**Mouse peritoneal mast cells compared with total peritoneal exudate cells from wild-type and Cpa3-Cre mice**

Connective tissue mast cells were sorted from the peritoneal cavity of wild-type C57BL/6 mice and compared with unsorted peritoneal exudate cells, which are mostly macrophages and lymphocytes. Exudate cells were also taken from Cpa3-Cre knock-in mice. In these mice Cre is expressed from the mast cell carboxypeptidase A3 locus, and its toxicity leaves them without connective tissue mast cells. Equal numbers of cells from the three sources were labelled with different dimethyl isotopes and measured together.

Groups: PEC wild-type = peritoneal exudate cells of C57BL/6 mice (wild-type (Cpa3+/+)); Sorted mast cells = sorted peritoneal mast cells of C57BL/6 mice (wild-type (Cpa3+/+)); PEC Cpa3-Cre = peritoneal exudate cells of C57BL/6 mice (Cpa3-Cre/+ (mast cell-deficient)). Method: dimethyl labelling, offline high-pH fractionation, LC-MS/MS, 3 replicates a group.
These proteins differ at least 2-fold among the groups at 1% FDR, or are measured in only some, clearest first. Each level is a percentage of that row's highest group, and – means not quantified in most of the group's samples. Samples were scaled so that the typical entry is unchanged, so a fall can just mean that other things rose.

| gene | accession | protein name | PEC wild-type | Sorted mast cells | PEC Cpa3-Cre |
| --- | --- | --- | --- | --- | --- |
| Tpsb2 | P21845 | Tryptase beta-2 | <1 | 100 | <1 |
| Cd63 | P41731 | CD63 antigen | 2 | 100 | <1 |
| Cpa3 | P15089 | Mast cell carboxypeptidase A | 3 | 100 | <1 |
| Ctsg | P28293 | Cathepsin G | <1 | 100 | 1 |
| Maob | Q8BW75 | Amine oxidase [flavin-containing] B | 1 | 100 | 1 |
| Mcpt4 | Q3UN88 | Mast cell protease 4 | 3 | 100 | <1 |
| Cma1 | P21844 | Chymase | 2 | 100 | 1 |
| Hexb | P20060 | Beta-hexosaminidase subunit beta | 4 | 100 | 2 |
| Basp1 | Q91XV3 | Brain acid soluble protein 1 | <1 | 100 | <1 |
| Crip1 | P63254 | Cysteine-rich protein 1 | 71 | 1 | 100 |
| Rab27b | Q99P58 | Ras-related protein Rab-27B | 3 | 100 | 1 |
| Ttr | P07309 | Transthyretin | 2 | 100 | 3 |
| Pla2g7 | Q60963 | Platelet-activating factor acetylhydrolase | 2 | 100 | 1 |
| Msr1 | P30204 | Macrophage scavenger receptor types I and II | 100 | 3 | 96 |
| Serpinb1a | Q9D154 | Leukocyte elastase inhibitor A | 5 | 100 | 4 |
| Rab44 | Q8CB87 | Ras-related protein Rab-44 | 7 | 100 | 2 |
| Sdsl | Q8R238 | Serine dehydratase-like | 2 | 100 | 2 |
| Slc7a5 | Q9Z127 | Large neutral amino acids transporter small subunit 1 | 4 | 100 | 3 |
| Niban1 | Q3UW53 | Protein Niban 1 | 7 | 100 | 5 |
| Cyba | Q61462 | Cytochrome b-245 light chain | 100 | 2 | 98 |
| Padi2 | Q08642 | Protein-arginine deiminase type-2 | 4 | 100 | 4 |
| Il1rl1 | P14719 | Interleukin-1 receptor-like 1 | 5 | 100 | 4 |
| Lxn | P70202 | Latexin | 4 | 100 | 3 |
| Pafah2 | Q8VDG7 | Platelet-activating factor acetylhydrolase 2, cytoplasmic | 5 | 100 | 3 |
| Vwa5a | Q99KC8 | von Willebrand factor A domain-containing protein 5A | 8 | 100 | 4 |
| Prss34 | Q80UR4 | Mast cell protease-11 | 4 | 100 | 3 |
| Vat1 | Q62465 | Synaptic vesicle membrane protein VAT-1 homolog | 7 | 100 | 6 |
| Papss2 | O88428 | Bifunctional 3'-phosphoadenosine 5'-phosphosulfate synthase 2 | 5 | 100 | 3 |
| S100a4 | P07091 | Protein S100-A4 | 81 | 4 | 100 |
| Mgst1 | Q91VS7 | Microsomal glutathione S-transferase 1 | 100 | 4 | 92 |
| C5ar1 | P30993 | C5a anaphylatoxin chemotactic receptor 1 | 99 | 5 | 100 |
| Anxa2 | P07356 | Annexin A2 | 100 | 11 | 94 |
| Slc3a2 | P10852 | Amino acid transporter heavy chain SLC3A2 | 8 | 100 | 21 |
| Otulinl | Q3TVP5 | Inactive ubiquitin thioesterase OTULINL | 5 | 100 | 4 |
| Gstm1 | P10649 | Glutathione S-transferase Mu 1 | 12 | 100 | 8 |
| Gnb4 | P29387 | Guanine nucleotide-binding protein subunit beta-4 | 6 | 100 | 5 |
| Pdxk | Q8K183 | Pyridoxal kinase | 12 | 100 | 7 |
| Niban2 | Q8R1F1 | Protein Niban 2 | 8 | 100 | 7 |
| Lyz2 | P08905 | Lysozyme C-2 | 60 | 6 | 100 |
| Kit | P05532 | Mast/stem cell growth factor receptor Kit | 7 | 100 | 7 |
| S100a10 | P08207 | Protein S100-A10 | 100 | 7 | 89 |
| Gng2 | P63213 | Guanine nucleotide-binding protein G(I)/G(S)/G(O) subunit gamma-2 | 11 | 100 | 8 |
| Ctss | O70370 | Cathepsin S | 99 | 9 | 100 |
| Itgb2 | P11835 | Integrin beta-2 | 69 | 9 | 100 |
| Asph | Q8BSY0 | Aspartyl/asparaginyl beta-hydroxylase | 11 | 100 | 9 |
| Prkaca | P05132 | cAMP-dependent protein kinase catalytic subunit alpha | 13 | 100 | 12 |
| Lgals1 | P16045 | Galectin-1 | 10 | 100 | 10 |
| Tpd52 | Q62393 | Tumor protein D52 | 97 | 10 | 100 |
| Eef2k | O08796 | Eukaryotic elongation factor 2 kinase | 8 | 100 | 8 |
| Lsp1 | P19973 | Lymphocyte-specific protein 1 | 100 | 12 | 98 |
| Cfp | P11680 | Properdin | 100 | 8 | 100 |
| Irgm1 | Q60766 | Immunity-related GTPase family M protein 1 | 12 | 100 | 13 |
| Apoe | P08226 | Apolipoprotein E | 100 | 12 | 91 |
| Adk | P55264 | Adenosine kinase | 17 | 100 | 14 |
| Stxbp2 | Q64324 | Syntaxin-binding protein 2 | 16 | 100 | 14 |
| Slc16a1 | P53986 | Monocarboxylate transporter 1 | 12 | 100 | 14 |
| Esyt2 | Q3TZZ7 | Extended synaptotagmin-2 | 12 | 100 | 11 |
| Gimap4 | Q99JY3 | GTPase IMAP family member 4 | 94 | 13 | 100 |
| H1-5 | P43276 | Histone H1.5 | 74 | 11 | 100 |
| Coro1a | O89053 | Coronin-1A | 95 | 17 | 100 |
| Arpc1b | Q9WV32 | Actin-related protein 2/3 complex subunit 1B | 91 | 16 | 100 |
| Coro7 | Q9D2V7 | Coronin-7 | 22 | 100 | 24 |
| Naca | Q60817 | Nascent polypeptide-associated complex subunit alpha | 88 | 22 | 100 |
| Flna | Q8BTM8 | Filamin-A | 82 | 24 | 100 |
| Cfl1 | P18760 | Cofilin-1 | 100 | 29 | 90 |
| Samhd1 | Q60710 | Deoxynucleoside triphosphate triphosphohydrolase SAMHD1 | 100 | 33 | 95 |

The mast cell granule proteases peak strongly in the sorted cells, including tryptase (Tpsb2), carboxypeptidase A3, chymase (Cma1), Mcpt4, Mcpt11 (Prss34) and cathepsin G. The IL-33 receptor Il1rl1 and the secretory-granule GTPase Rab27b also peak there. These proteases are at low levels in wild-type exudate cells and at the same or lower levels in Cpa3-Cre exudate cells, which fits the loss of mast cells in those mice, while macrophage proteins such as Msr1, C5ar1 and Cyba are high in both exudate samples. The study describes its replicates as technical repeats of the labelling, with labels swapped, rather than cells from separate mice.